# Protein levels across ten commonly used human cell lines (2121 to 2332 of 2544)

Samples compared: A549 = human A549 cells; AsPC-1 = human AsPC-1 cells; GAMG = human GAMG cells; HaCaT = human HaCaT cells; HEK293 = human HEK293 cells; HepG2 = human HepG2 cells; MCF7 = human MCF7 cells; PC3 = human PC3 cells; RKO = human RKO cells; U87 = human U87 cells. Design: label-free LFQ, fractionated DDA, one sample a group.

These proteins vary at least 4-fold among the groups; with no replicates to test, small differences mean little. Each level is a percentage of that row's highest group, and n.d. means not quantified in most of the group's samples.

| Gene name | Description | A549 | AsPC-1 | GAMG | HaCaT | HEK293 | HepG2 | MCF7 | PC3 | RKO | U87 |
| --- | --- | --- | --- | --- | --- | --- | --- | --- | --- | --- | --- |
| COA4 | Cytochrome c oxidase assembly factor 4 homolog, mitochondrial | 58 | 43 | 24 | 31 | 58 | 86 | 100 | 64 | 59 | 41 |
| LGALS8 | Galectin-8 | 41 | 35 | 20 | 100 | n.d. | 56 | 53 | 36 | 63 | 43 |
| PKLR | Pyruvate kinase PKLR | n.d. | 7 | n.d. | n.d. | 6 | 41 | n.d. | n.d. | 69 | 100 |
| DNAH1 | Dynein axonemal heavy chain 1 | 38 | 18 | 100 | 38 | n.d. | n.d. | 14 | 48 | 44 | 64 |
| AKAP11 | A-kinase anchor protein 11 | 4 | 12 | 23 | 41 | 8 | 6 | 29 | 33 | 12 | 100 |
| MCAM | Cell surface glycoprotein MUC18 | 4 | n.d. | 57 | n.d. | 24 | 74 | n.d. | 100 | n.d. | 9 |
| SLC25A15 | Mitochondrial ornithine transporter 1 | 23 | 6 | 9 | 29 | 16 | 100 | 74 | 5 | 14 | 19 |
| SERINC1 | Serine incorporator 1 | 37 | 35 | 82 | 40 | 39 | 81 | 24 | 70 | 32 | 100 |
| DNMT3A | DNA (cytosine-5)-methyltransferase 3A | 11 | 22 | n.d. | <1 | 60 | 100 | 63 | 3 | n.d. | n.d. |
| INSR | Insulin receptor | 6 | n.d. | 2 | n.d. | 26 | 100 | 4 | 5 | 2 | n.d. |
| NOA1 | Nitric oxide-associated protein 1 | 59 | 63 | 21 | 44 | 48 | 100 | 59 | 28 | 51 | 4 |
| ACP6 | Lysophosphatidic acid phosphatase type 6 | 20 | 12 | 9 | 39 | 13 | 39 | 39 | 100 | 17 | n.d. |
| TJP3 | Tight junction protein ZO-3 | 8 | 17 | n.d. | 32 | n.d. | 7 | 100 | n.d. | n.d. | n.d. |
| INA | Alpha-internexin | 100 | n.d. | 21 | n.d. | 20 | n.d. | n.d. | n.d. | n.d. | n.d. |
| GNPAT | Dihydroxyacetone phosphate acyltransferase | 100 | 28 | 25 | 86 | 35 | 36 | 7 | 52 | 44 | 34 |
| PRKAB1 | 5'-AMP-activated protein kinase subunit beta-1 | 71 | 42 | 63 | 41 | 45 | 29 | 35 | 100 | 22 | 54 |
| FPGS | Folylpolyglutamate synthase, mitochondrial | 2 | 36 | 11 | 56 | 9 | 3 | 31 | 11 | 100 | 26 |
| PTRH1 | Peptidyl-tRNA hydrolase | 23 | 26 | 34 | 100 | 15 | 41 | 53 | 20 | 78 | 41 |
| TOPBP1 | DNA topoisomerase 2-binding protein 1 | 19 | 52 | 14 | 72 | 100 | n.d. | 52 | n.d. | 82 | 6 |
| SOX15 | Transcription factor SOX-15 | n.d. | 25 | n.d. | 100 | n.d. | n.d. | n.d. | n.d. | n.d. | n.d. |
| DAPK3 | Death-associated protein kinase 3 | 50 | 98 | 100 | 72 | 30 | 96 | 17 | 87 | 95 | 56 |
| HNF4A | Hepatocyte nuclear factor 4-alpha | 27 | 14 | 58 | 21 | n.d. | 100 | n.d. | 22 | n.d. | 28 |
| SPG7 | Mitochondrial inner membrane m-AAA protease component paraplegin | 45 | 61 | 20 | 25 | 21 | 100 | 39 | 9 | 20 | 51 |
| DDX28 | Probable ATP-dependent RNA helicase DDX28 | 69 | 32 | 25 | 50 | 44 | 100 | 45 | 20 | 58 | 69 |
| PRKD2 | Serine/threonine-protein kinase D2 | 77 | 100 | 14 | 56 | 33 | 24 | 58 | n.d. | 49 | 31 |
| PLCH1 | 1-phosphatidylinositol 4,5-bisphosphate phosphodiesterase eta-1 | 75 | 27 | 51 | 32 | 57 | 100 | 4 | 54 | 51 | 26 |
| GPSM1 | G-protein-signaling modulator 1 | 14 | <1 | 11 | <1 | 100 | n.d. | 25 | 16 | 12 | 9 |
| ZNF768 | Zinc finger protein 768 | 9 | 13 | 2 | 26 | 100 | 38 | 47 | n.d. | 27 | 5 |
| MYD88 | Myeloid differentiation primary response protein MyD88 | 66 | 100 | 42 | 54 | 10 | 48 | 55 | 87 | 76 | 69 |
| PLGRKT | Plasminogen receptor (KT) | 31 | 35 | 61 | 23 | 17 | 13 | 28 | 19 | 50 | 100 |
| PISD | Phosphatidylserine decarboxylase proenzyme, mitochondrial | 20 | 64 | 12 | 81 | 25 | 100 | 75 | 28 | 70 | 26 |
| NCOA3 | Nuclear receptor coactivator 3 | 36 | 23 | 20 | 29 | 13 | 15 | 100 | 14 | 24 | 26 |
| CENPB | Major centromere autoantigen B | 57 | 58 | 100 | 81 | 22 | 52 | 47 | 81 | 24 | 49 |
| ARHGEF6 | Rho guanine nucleotide exchange factor 6 | n.d. | n.d. | 14 | n.d. | n.d. | n.d. | n.d. | n.d. | n.d. | 100 |
| BAHCC1 | BAH and coiled-coil domain-containing protein 1 | 74 | 6 | n.d. | n.d. | n.d. | n.d. | 8 | n.d. | n.d. | 100 |
| NAA35 | N-alpha-acetyltransferase 35, NatC auxiliary subunit | 75 | 84 | 22 | 88 | 76 | 61 | 93 | 68 | 69 | 100 |
| KLF5 | Krueppel-like factor 5 | 15 | 100 | n.d. | 99 | 5 | 3 | 4 | 29 | n.d. | n.d. |
| KLHDC4 | Kelch domain-containing protein 4 | 55 | 73 | 6 | 44 | 24 | 23 | 100 | 21 | 77 | 39 |
| STARD13 | StAR-related lipid transfer protein 13 | 3 | 20 | 100 | 49 | n.d. | 20 | 2 | <1 | n.d. | 2 |
| ABCD1 | ATP-binding cassette sub-family D member 1 | 7 | 60 | 58 | n.d. | 13 | 100 | n.d. | 76 | 52 | n.d. |
| DMTN | Dematin | 38 | n.d. | n.d. | <1 | 1 | 100 | 1 | n.d. | 2 | n.d. |
| PSD3 | PH and SEC7 domain-containing protein 3 | 8 | n.d. | 35 | n.d. | 21 | n.d. | n.d. | 14 | n.d. | 100 |
| PLCL1 | Inactive phospholipase C-like protein 1 | 52 | n.d. | 63 | 20 | n.d. | n.d. | 37 | 69 | 16 | 100 |
| KANK2 | KN motif and ankyrin repeat domain-containing protein 2 | 92 | 31 | 88 | 43 | 6 | n.d. | 34 | 80 | 10 | 100 |
| SMPDL3B | Acid sphingomyelinase-like phosphodiesterase 3b | 9 | 74 | n.d. | 15 | 9 | 10 | 100 | 30 | n.d. | n.d. |
| ARHGAP23 | Rho GTPase-activating protein 23 | 2 | 100 | 6 | 39 | n.d. | n.d. | n.d. | n.d. | n.d. | 4 |
| Q59FZ8 | LIM and SH3 domain protein 1 | 29 | 9 | n.d. | 37 | 2 | n.d. | 100 | 75 | n.d. | n.d. |
| PFKFB3 | 6-phosphofructo-2-kinase/fructose-2,6-bisphosphatase 3 | 100 | 5 | 4 | 31 | 23 | 1 | 25 | 12 | 20 | n.d. |
| ASAP2 | Arf-GAP with SH3 domain, ANK repeat and PH domain-containing protein 2 | 61 | 100 | 99 | 49 | 31 | 21 | 45 | 89 | 30 | 56 |
| SERF2 | Small EDRK-rich factor 2 | 76 | 80 | 20 | 79 | 75 | 59 | 63 | 100 | 66 | 28 |
| AKT1 | RAC-alpha serine/threonine-protein kinase | 36 | 30 | 46 | 37 | 26 | 21 | 100 | 38 | 21 | 40 |
| SH3BP5L | SH3 domain-binding protein 5-like | 14 | 18 | 8 | 28 | 8 | 12 | 3 | 100 | 88 | 16 |
| WLS | Protein wntless homolog | <1 | 48 | 14 | 100 | 24 | n.d. | n.d. | 9 | 13 | 81 |
| NCBP2AS2 | Protein NCBP2AS2 | 17 | 24 | 8 | 25 | 11 | 29 | 100 | 21 | 39 | 19 |
| FMNL3 | Formin-like protein 3 | 1 | n.d. | 42 | n.d. | 11 | n.d. | n.d. | n.d. | 52 | 100 |
| HABP4 | Intracellular hyaluronan-binding protein 4 | 41 | n.d. | 100 | 26 | 18 | 52 | 35 | 31 | 53 | 66 |
| NCAPG2 | Condensin-2 complex subunit G2 | 35 | 86 | 95 | 81 | 75 | 27 | 72 | 10 | 100 | 63 |
| PIP4K2B | Phosphatidylinositol 5-phosphate 4-kinase type-2 beta | 59 | 24 | 69 | 47 | 31 | 71 | 28 | 56 | 47 | 100 |
| ADGRG6 | Adhesion G-protein coupled receptor G6 | 46 | 46 | n.d. | 7 | n.d. | 76 | 100 | 4 | n.d. | n.d. |
| CCNA2 | Cyclin-A2 | 21 | 67 | 29 | 45 | 100 | 2 | 32 | 17 | 78 | 31 |
| A0A1W2PRB8 | Cofactor required for Sp1 transcriptional activation subunit 6 | 93 | 69 | 50 | 100 | 76 | 100 | 68 | 74 | 95 | 21 |
| NME4 | Nucleoside diphosphate kinase, mitochondrial | 100 | 3 | n.d. | n.d. | 10 | 23 | 11 | n.d. | n.d. | 13 |
| HERC1 | Probable E3 ubiquitin-protein ligase HERC1 | 44 | 34 | 42 | 83 | 26 | 22 | 100 | 26 | 64 | 29 |
| GDAP1 | Ganglioside-induced differentiation-associated protein 1 | 60 | 36 | 24 | 26 | 19 | 92 | 18 | 100 | 52 | 33 |
| GHDC | GH3 domain-containing protein | 79 | 34 | 14 | n.d. | 20 | 100 | 36 | n.d. | 25 | 57 |
| MAGEB2 | Melanoma-associated antigen B2 | n.d. | <1 | n.d. | n.d. | 100 | n.d. | n.d. | n.d. | n.d. | 8 |
| ZWINT |  | 21 | 46 | 55 | 57 | 45 | n.d. | 20 | 100 | 54 | 32 |
| ATP11A | Phospholipid-transporting ATPase IH | 15 | 100 | 6 | 11 | 16 | 55 | 2 | n.d. | 14 | n.d. |
| TMEM192 | Transmembrane protein 192 | 25 | 36 | 39 | 25 | 36 | 41 | 100 | 45 | 39 | 96 |
| GGA2 | ADP-ribosylation factor-binding protein GGA2 | 23 | 18 | 12 | 16 | 60 | 100 | 51 | 21 | 32 | 48 |
| CPNE7 | Copine-7 | 2 | 5 | n.d. | 2 | 1 | n.d. | n.d. | n.d. | 6 | 100 |
| CDC20 | Cell division cycle protein 20 homolog | 16 | 94 | 65 | 100 | 13 | n.d. | 13 | 49 | 88 | 8 |
| INPP1 | Inositol polyphosphate 1-phosphatase | 17 | 62 | 10 | 47 | 8 | 46 | n.d. | 18 | 100 | 17 |
| BRIP1 | Fanconi anemia group J protein | 5 | 9 | 5 | 3 | 33 | n.d. | 100 | 7 | 6 | 1 |
| ATF7IP | Activating transcription factor 7-interacting protein 1 | 24 | 30 | 20 | 64 | 100 | n.d. | 51 | 24 | 34 | 31 |
| TRAPPC8 | Trafficking protein particle complex subunit 8 | 63 | 37 | 60 | 74 | 71 | 75 | 60 | 21 | 19 | 100 |
| IGFBP7 | Insulin-like growth factor-binding protein 7 | 40 | 4 | 100 | 10 | n.d. | n.d. | n.d. | n.d. | n.d. | 26 |
| PSTPIP2 | Proline-serine-threonine phosphatase-interacting protein 2 | n.d. | 20 | n.d. | 100 | 4 | n.d. | n.d. | n.d. | n.d. | n.d. |
| NFXL1 | NF-X1-type zinc finger protein NFXL1 | 27 | 26 | 11 | 24 | 100 | 53 | 51 | 55 | 54 | 6 |
| GNB1L | Guanine nucleotide-binding protein subunit beta-like protein 1 | 40 | 40 | 26 | 100 | 47 | 30 | 45 | 53 | 11 | 15 |
| PADI3 | Protein-arginine deiminase type-3 | n.d. | 100 | n.d. | 4 | n.d. | n.d. | 50 | n.d. | n.d. | n.d. |
| HIKESHI | Protein Hikeshi | 85 | 77 | 46 | 100 | 66 | 49 | 84 | n.d. | 29 | 19 |
| GPX4 | Phospholipid hydroperoxide glutathione peroxidase GPX4 | 27 | 37 | 35 | 29 | 100 | 54 | 56 | 82 | 3 | 80 |
| UBE2L6 | Ubiquitin/ISG15-conjugating enzyme E2 L6 | 7 | 100 | 30 | n.d. | n.d. | n.d. | 24 | 18 | 24 | 41 |
| NDRG2 | Protein NDRG2 | 5 | 6 | 6 | 36 | 17 | 100 | 10 | n.d. | n.d. | n.d. |
| QSER1 | Glutamine and serine-rich protein 1 | 73 | 25 | 79 | 100 | 71 | 9 | 28 | 34 | 78 | 64 |
| CYBA | Cytochrome b-245 light chain | 100 | 18 | n.d. | 61 | n.d. | n.d. | 81 | n.d. | n.d. | n.d. |
| ZMYM2 | Zinc finger MYM-type protein 2 | 34 | 59 | 17 | 38 | 75 | 36 | 100 | 39 | 7 | n.d. |
| TMBIM6 | Bax inhibitor 1 | 26 | 41 | 71 | 57 | 21 | 34 | 55 | 14 | 100 | 46 |
| SMARCA2 | SWI/SNF-related matrix-associated actin-dependent regulator of chromatin subfamily A member 2 | 100 | 38 | 64 | 59 | 33 | 48 | 40 | 21 | 42 | 56 |
| FAM8A1 | Protein FAM8A1 | 21 | 12 | 13 | 6 | 21 | 100 | 55 | 23 | n.d. | 23 |
| GRB10 | Growth factor receptor-bound protein 10 | 21 | n.d. | 52 | 3 | 36 | 4 | n.d. | 48 | 9 | 100 |
| CASKIN2 | Caskin-2 | 36 | 25 | 29 | 57 | 7 | 14 | 42 | 100 | 35 | 3 |
| PLK1 | Serine/threonine-protein kinase PLK1 | 52 | 100 | 69 | 94 | 72 | 4 | 62 | 35 | 78 | 66 |
| AP1G2 | AP-1 complex subunit gamma-like 2 | 53 | 91 | n.d. | 100 | 29 | 68 | 67 | 7 | <1 | 3 |
| MAPRE3 | Microtubule-associated protein RP/EB family member 3 | 63 | 13 | 100 | 53 | 26 | <1 | 28 | 91 | n.d. | 94 |
| TRMT2A | tRNA (uracil-5-)-methyltransferase homolog A | 29 | 57 | 20 | 66 | 100 | 9 | 65 | 32 | 64 | 33 |
| CNNM3 | Metal transporter CNNM3 | 60 | 57 | 48 | 32 | 50 | 100 | 36 | 76 | 34 | 4 |
| JAK1 | Tyrosine-protein kinase JAK1 | 61 | 19 | 100 | 17 | 15 | 34 | 15 | 4 | 31 | 23 |
| RB1CC1 | RB1-inducible coiled-coil protein 1 | 35 | 42 | 100 | 41 | 70 | 7 | 38 | 2 | 40 | 71 |
| SDC2 | Syndecan-2 | n.d. | n.d. | 44 | n.d. | 26 | 100 | n.d. | 12 | n.d. | 8 |
| KAT7 | Histone acetyltransferase KAT7 | 60 | 75 | 25 | 56 | 94 | 75 | 100 | 25 | 55 | 31 |
| TAMM41 | Phosphatidate cytidylyltransferase, mitochondrial | 55 | 36 | 14 | 29 | 58 | 100 | 81 | 57 | 41 | 68 |
| UBE2H | Ubiquitin-conjugating enzyme E2 H | 45 | 96 | 74 | 83 | 16 | 37 | 27 | 65 | 30 | 100 |
| PANK2 | Pantothenate kinase 2, mitochondrial | 37 | 28 | 82 | 44 | 16 | 52 | 16 | 56 | 100 | 3 |
| FAM234A | Protein FAM234A | 68 | 42 | 78 | 45 | 19 | 51 | 100 | 41 | 11 | 53 |
| LRRC1 | Leucine-rich repeat-containing protein 1 | 9 | 60 | 11 | 55 | 35 | 100 | 46 | 38 | 16 | n.d. |
| NT5DC3 | 5'-nucleotidase domain-containing protein 3 | 38 | 38 | 76 | 28 | 61 | 41 | 25 | 100 | 34 | 37 |
| HSD17B7 | 3-keto-steroid reductase/17-beta-hydroxysteroid dehydrogenase 7 | 28 | 24 | 47 | 19 | 19 | 100 | 25 | 45 | 18 | 14 |
| DDHD1 | Phospholipase DDHD1 | 15 | 5 | 12 | 7 | 32 | 13 | 48 | 100 | 50 | 33 |
| FSTL1 | Follistatin-related protein 1 | 1 | 21 | 56 | n.d. | 7 | n.d. | n.d. | 100 | n.d. | 4 |
| AGFG2 | Arf-GAP domain and FG repeat-containing protein 2 | 19 | 16 | 49 | 11 | n.d. | 100 | 22 | n.d. | 12 | 16 |
| DVL2 | Segment polarity protein dishevelled homolog DVL-2 | 65 | 38 | 54 | 67 | 100 | 34 | 40 | 26 | 60 | 11 |
| ZC3HAV1L | Zinc finger CCCH-type antiviral protein 1-like | 72 | 46 | n.d. | 37 | 100 | 40 | n.d. | 14 | 42 | n.d. |
| USP13 | Ubiquitin carboxyl-terminal hydrolase 13 | 17 | 11 | 100 | 8 | 88 | 14 | 48 | 35 | 7 | 31 |
| PIGK | GPI-anchor transamidase | 90 | 77 | 100 | 55 | 38 | 78 | 64 | 5 | 34 | 78 |
| ERG28 | Ergosterol biosynthetic protein 28 homolog | 23 | 69 | n.d. | 41 | 23 | 85 | 100 | 39 | 25 | 30 |
| ARHGEF5 | Rho guanine nucleotide exchange factor 5 | <1 | 56 | 5 | 100 | n.d. | <1 | 80 | 31 | 62 | 13 |
| KIAA0319L | Dyslexia-associated protein KIAA0319-like protein | 23 | 9 | 41 | 12 | 28 | 100 | 18 | 37 | 32 | 34 |
| PRUNE2 | Protein prune homolog 2 | n.d. | n.d. | 100 | n.d. | n.d. | n.d. | n.d. | n.d. | n.d. | 4 |
| SLC5A3 | Sodium/myo-inositol cotransporter | 4 | 18 | 19 | 6 | 11 | 6 | 22 | 100 | n.d. | 19 |
| MTR | Methionine synthase | 35 | 29 | 46 | 89 | 100 | 13 | 50 | 84 | 63 | 47 |
| MARK3 | MAP/microtubule affinity-regulating kinase 3 | 28 | 29 | 8 | 89 | 18 | 5 | 100 | 32 | 62 | 21 |
| CRACD | Capping protein-inhibiting regulator of actin dynamics | 14 | n.d. | 10 | n.d. | 57 | 8 | 5 | 19 | 100 | n.d. |
| TOM1 | Target of Myb1 membrane trafficking protein | 50 | 60 | 54 | 27 | 37 | 100 | 45 | 17 | 37 | 96 |
| TIMM23/TIMM23B | Mitochondrial import inner membrane translocase subunit Tim23 | 100 | 78 | 22 | 37 | 97 | 66 | 61 | 40 | 78 | 72 |
| PTGR2 | Prostaglandin reductase 2 | 91 | 13 | 36 | 62 | 53 | 31 | 100 | 49 | 15 | 73 |
| TSPAN15 | Tetraspanin-15 | 100 | 27 | n.d. | 44 | 16 | n.d. | 32 | 30 | n.d. | n.d. |
| GATA3 | Trans-acting T-cell-specific transcription factor GATA-3 | n.d. | 9 | n.d. | 6 | n.d. | n.d. | 100 | n.d. | n.d. | n.d. |
| CTSS | Cathepsin S | 14 | 8 | n.d. | 5 | n.d. | n.d. | n.d. | n.d. | n.d. | 100 |
| CLYBL | Citramalyl-CoA lyase, mitochondrial | 3 | n.d. | n.d. | n.d. | 34 | 100 | n.d. | n.d. | n.d. | n.d. |
| MECR | Enoyl-[acyl-carrier-protein] reductase, mitochondrial | 33 | 49 | 11 | 61 | 49 | 64 | 29 | 35 | 37 | 100 |
| NID2 | Nidogen-2 | n.d. | 100 | n.d. | n.d. | n.d. | 11 | n.d. | n.d. | n.d. | 9 |
| ABLIM1 |  | 76 | 92 | 4 | 98 | 50 | 100 | 42 | 9 | 27 | n.d. |
| ZNF503 | Zinc finger protein 503 | 5 | 3 | n.d. | 9 | 47 | 4 | 8 | 100 | 4 | 3 |
| RRN3 | RNA polymerase I-specific transcription initiation factor RRN3 | 7 | 25 | n.d. | 28 | 17 | 9 | 16 | 6 | 100 | 11 |
| DHX40 | Probable ATP-dependent RNA helicase DHX40 | 32 | 55 | 19 | 25 | 100 | 16 | 78 | 28 | 14 | 22 |
| MSRB2 | Methionine-R-sulfoxide reductase B2, mitochondrial | 93 | 2 | 7 | 2 | 3 | n.d. | 100 | n.d. | n.d. | 21 |
| HSPA12A | Heat shock 70 kDa protein 12A | 100 | 5 | 28 | 39 | 54 | 34 | 15 | n.d. | 28 | 4 |
| MBLAC2 | Acyl-coenzyme A thioesterase MBLAC2 | 37 | 9 | 83 | 48 | 34 | 100 | 25 | 90 | 3 | 47 |
| SLC30A9 |  | 11 | 9 | 84 | 17 | 100 | 54 | 9 | 56 | 49 | 69 |
| ABI2 | Abl interactor 2 | 32 | 5 | 68 | 14 | 58 | 44 | 38 | 100 | 27 | 64 |
| SIRT5 | NAD-dependent protein deacylase sirtuin-5, mitochondrial | 44 | 24 | 45 | 65 | 38 | 100 | 50 | 49 | 34 | 46 |
| LRRC15 | Leucine-rich repeat-containing protein 15 | n.d. | n.d. | 7 | n.d. | n.d. | n.d. | 10 | n.d. | n.d. | 100 |
| CCDC9 | Coiled-coil domain-containing protein 9 | 88 | 92 | 45 | 49 | 41 | 85 | 61 | 49 | 12 | 100 |
| TCEA3 | Transcription elongation factor A protein 3 | n.d. | 11 | n.d. | 13 | n.d. | 100 | n.d. | 26 | n.d. | n.d. |
| EMP3 | Epithelial membrane protein 3 | 100 | n.d. | n.d. | n.d. | 10 | n.d. | n.d. | 21 | 14 | 66 |
| ITPRIP | Inositol 1,4,5-trisphosphate receptor-interacting protein | 58 | 23 | 42 | 66 | 11 | 10 | 6 | 17 | 38 | 100 |
| NUF2 | Kinetochore protein Nuf2 | 11 | 49 | 100 | 78 | 48 | <1 | 21 | 52 | 40 | 51 |
| PLIN4 | Perilipin-4 | n.d. | n.d. | n.d. | n.d. | n.d. | <1 | n.d. | 100 | n.d. | n.d. |
| SETDB1 | Histone-lysine N-methyltransferase SETDB1 | 39 | 24 | 3 | 48 | 100 | 7 | 95 | 8 | 13 | 8 |
| KIF14 | Kinesin-like protein KIF14 | 50 | 100 | 62 | 99 | 67 | 5 | 29 | 95 | 69 | 14 |
| NME3 | Nucleoside diphosphate kinase 3 | 67 | 100 | 21 | 39 | 84 | 23 | 49 | 43 | 12 | 13 |
| PLEKHG3 | Pleckstrin homology domain-containing family G member 3 | 77 | 65 | 3 | 100 | 25 | <1 | 54 | 67 | 24 | n.d. |
| MRPL57 | Large ribosomal subunit protein mL63 | 83 | 23 | 44 | 64 | 97 | 100 | 52 | 39 | 53 | 57 |
| AMDHD2 | N-acetylglucosamine-6-phosphate deacetylase | 22 | 36 | 51 | 49 | 52 | 57 | 61 | 44 | 93 | 100 |
| CYB5R2 | NADH-cytochrome b5 reductase 2 | 9 | 100 | 14 | n.d. | n.d. | n.d. | n.d. | n.d. | n.d. | n.d. |
| COMMD4 | COMM domain-containing protein 4 | 60 | 38 | 100 | 43 | 37 | 15 | 49 | 25 | 24 | 63 |
| JUN | Transcription factor Jun | 7 | 17 | 27 | 4 | 34 | 6 | 3 | 59 | 100 | 38 |
| MTRR | Methionine synthase reductase | 28 | 100 | 73 | 36 | 45 | 32 | 17 | 25 | 77 | 59 |
| SUOX | Sulfite oxidase, mitochondrial | 9 | 11 | 8 | 17 | 21 | 100 | 38 | 12 | 6 | 3 |
| RAB34 | Ras-related protein Rab-34 | 42 | 51 | 16 | 38 | 14 | 13 | 14 | 14 | n.d. | 100 |
| PHF2 | Lysine-specific demethylase PHF2 | 26 | 34 | 23 | 71 | 62 | 26 | 100 | 3 | 5 | 7 |
| CCNB1 | G2/mitotic-specific cyclin-B1 | 31 | 98 | 100 | 57 | 89 | 2 | 68 | 25 | 93 | 30 |
| POMP | Proteasome maturation protein | 43 | 41 | 86 | 100 | 38 | 9 | 52 | 49 | 53 | 28 |
| SPC25 | Kinetochore protein Spc25 | 45 | 56 | 100 | 65 | 74 | 7 | 64 | 28 | 29 | 52 |
| TMEM11 | Transmembrane protein 11, mitochondrial | 40 | 38 | 48 | 81 | 24 | 100 | 62 | 47 | 41 | 73 |
| NMRAL1 | NmrA-like family domain-containing protein 1 | 76 | 100 | 10 | 38 | n.d. | 15 | 83 | 77 | 49 | 71 |
| CC2D1B | Coiled-coil and C2 domain-containing protein 1B | 30 | 43 | 100 | 30 | 29 | 28 | 18 | 34 | 41 | 94 |
| MALT1 | Mucosa-associated lymphoid tissue lymphoma translocation protein 1 | 86 | 18 | 100 | 55 | 30 | 79 | 15 | 68 | 50 | 6 |
| PPP3CB | Serine/threonine-protein phosphatase 2B catalytic subunit beta isoform | 23 | 14 | 30 | 18 | 22 | 13 | 7 | 100 | 26 | 23 |
| NFU1 | NFU1 iron-sulfur cluster scaffold homolog, mitochondrial | 100 | 44 | 88 | 37 | 53 | 97 | 17 | 40 | 67 | 50 |
| CHMP6 | Charged multivesicular body protein 6 | 72 | 28 | 72 | 52 | 17 | 100 | 36 | 48 | 37 | 70 |
| LRRC8D | Volume-regulated anion channel subunit LRRC8D | 28 | 100 | 1 | 44 | 3 | 43 | 21 | 14 | 2 | 2 |
| RIOK1 | Serine/threonine-protein kinase RIO1 | 30 | 43 | 20 | 51 | 100 | 56 | 67 | 10 | 84 | 16 |
| MAGEA6/MAGEA2 | Melanoma-associated antigen 6 | 2 | n.d. | 100 | n.d. | n.d. | n.d. | n.d. | n.d. | n.d. | n.d. |
| FAIM | Fas apoptotic inhibitory molecule 1 | 12 | 24 | n.d. | 16 | 100 | 15 | 21 | n.d. | n.d. | 5 |
| CDCA8 | Borealin | 17 | 63 | 83 | 100 | 92 | 1 | 40 | 53 | 93 | 40 |
| ORMDL2 | ORM1-like protein 2 | 35 | 44 | 47 | 100 | 15 | 46 | 52 | 48 | 55 | 46 |
| IFT27 | Intraflagellar transport protein 27 homolog | 100 | 32 | 84 | 61 | 64 | n.d. | 52 | 77 | 25 | 68 |
| UBASH3B | Ubiquitin-associated and SH3 domain-containing protein B | 49 | 6 | 100 | 18 | n.d. | 3 | n.d. | 22 | 6 | 23 |
| KANK1 | KN motif and ankyrin repeat domain-containing protein 1 | 24 | 20 | 2 | 30 | n.d. | 100 | 15 | 22 | 10 | 10 |
| CLU | Clusterin | 100 | 14 | 78 | 22 | 23 | 97 | 54 | 58 | 18 | 52 |
| APPL2 | DCC-interacting protein 13-beta | 67 | 46 | 71 | 10 | 17 | 18 | 20 | 88 | 16 | 100 |
| ATP6AP1 | V-type proton ATPase subunit S1 | 40 | 55 | 64 | 49 | 45 | 66 | 100 | 82 | 59 | 15 |
| PAK1 | Serine/threonine-protein kinase PAK 1 | 41 | 30 | 36 | 25 | 61 | n.d. | <1 | 11 | 100 | 15 |
| MYO18B | Unconventional myosin-XVIIIb | 17 | 77 | n.d. | 100 | 51 | 38 | 68 | 37 | 30 | 53 |
| ZBTB10 | Zinc finger and BTB domain-containing protein 10 | 10 | <1 | 5 | n.d. | 100 | 10 | 26 | 12 | n.d. | 1 |
| TASOR2 | Protein TASOR 2 | 18 | 31 | 16 | 60 | 33 | 32 | 77 | 15 | 100 | 7 |
| DHRS3 | Short-chain dehydrogenase/reductase 3 | 70 | 21 | 6 | 74 | 4 | 100 | <1 | 64 | n.d. | 16 |
| SPIN1 | Spindlin-1 | 52 | 50 | 60 | 100 | 51 | 74 | 60 | 21 | 48 | 60 |
| MST1R | Macrophage-stimulating protein receptor | 6 | 43 | n.d. | 53 | n.d. | n.d. | <1 | 100 | 2 | n.d. |
| GIT2 | GIT ArfGAP 2 | 53 | 59 | 76 | 43 | 41 | 45 | 24 | 100 | 80 | 77 |
| SLFN11 | Schlafen family member 11 | 28 | 83 | 5 | 56 | 100 | 25 | n.d. | 2 | n.d. | 13 |
| CHM | Rab proteins geranylgeranyltransferase component A 1 | 36 | 45 | 100 | 27 | 28 | 25 | 24 | 56 | 39 | 50 |
| MAX | Protein max | 16 | 42 | n.d. | 47 | 56 | 20 | 54 | 100 | 39 | 22 |
| GGPS1 | Geranylgeranyl pyrophosphate synthase | 51 | 55 | 30 | 61 | 39 | 100 | 32 | 40 | 19 | 36 |
| PFKFB4 | 6-phosphofructo-2-kinase/fructose-2,6-bisphosphatase 4 | n.d. | 4 | 84 | n.d. | n.d. | 25 | 12 | 100 | n.d. | 26 |
| RALGAPA1 | Ral GTPase-activating protein subunit alpha-1 | 25 | 4 | 18 | 41 | 42 | 100 | 47 | 76 | 11 | 1 |
| RECQL4 | ATP-dependent DNA helicase Q4 | 18 | 38 | 6 | 17 | 40 | n.d. | 44 | 100 | 60 | 2 |
| RBPMS | RNA-binding protein with multiple splicing | 57 | 2 | 100 | 19 | 13 | 21 | 19 | 40 | 13 | 32 |
| TCF20 | Transcription factor 20 | 33 | 86 | 9 | 100 | 88 | 44 | 93 | 21 | 64 | 8 |
| MORC2 | ATPase MORC2 | 60 | 71 | n.d. | 82 | 72 | 98 | 100 | 8 | 31 | 44 |
| PDZD8 | PDZ domain-containing protein 8 | 100 | 20 | 31 | 42 | 38 | 31 | 18 | 54 | 34 | 33 |
| KHDRBS3 | KH domain-containing, RNA-binding, signal transduction-associated protein 3 | 2 | n.d. | n.d. | n.d. | 42 | 48 | 13 | 100 | n.d. | 36 |
| REEP6 | Receptor expression-enhancing protein 6 | 23 | n.d. | n.d. | 11 | 8 | 86 | 42 | 100 | 6 | 14 |
| PITPNC1 | Cytoplasmic phosphatidylinositol transfer protein 1 | 3 | 2 | 2 | 3 | 15 | 2 | 35 | 35 | 13 | 100 |
| WDR76 | WD repeat-containing protein 76 | 9 | 23 | 11 | 100 | 53 | n.d. | 5 | 15 | 31 | 18 |
| STK11IP | Serine/threonine-protein kinase 11-interacting protein | 32 | 27 | 39 | 50 | 36 | 28 | 100 | 38 | 16 | 57 |
| NEDD1 | Protein NEDD1 | 60 | 59 | 53 | 67 | 55 | 28 | 39 | 100 | 30 | 17 |
| TRIM4 | E3 ubiquitin-protein ligase TRIM4 | 100 | 34 | 29 | 44 | 29 | 25 | 49 | 43 | n.d. | 30 |
| PLCD1 | 1-phosphatidylinositol 4,5-bisphosphate phosphodiesterase delta-1 | 19 | 65 | n.d. | 100 | 2 | 61 | 1 | 33 | 2 | 7 |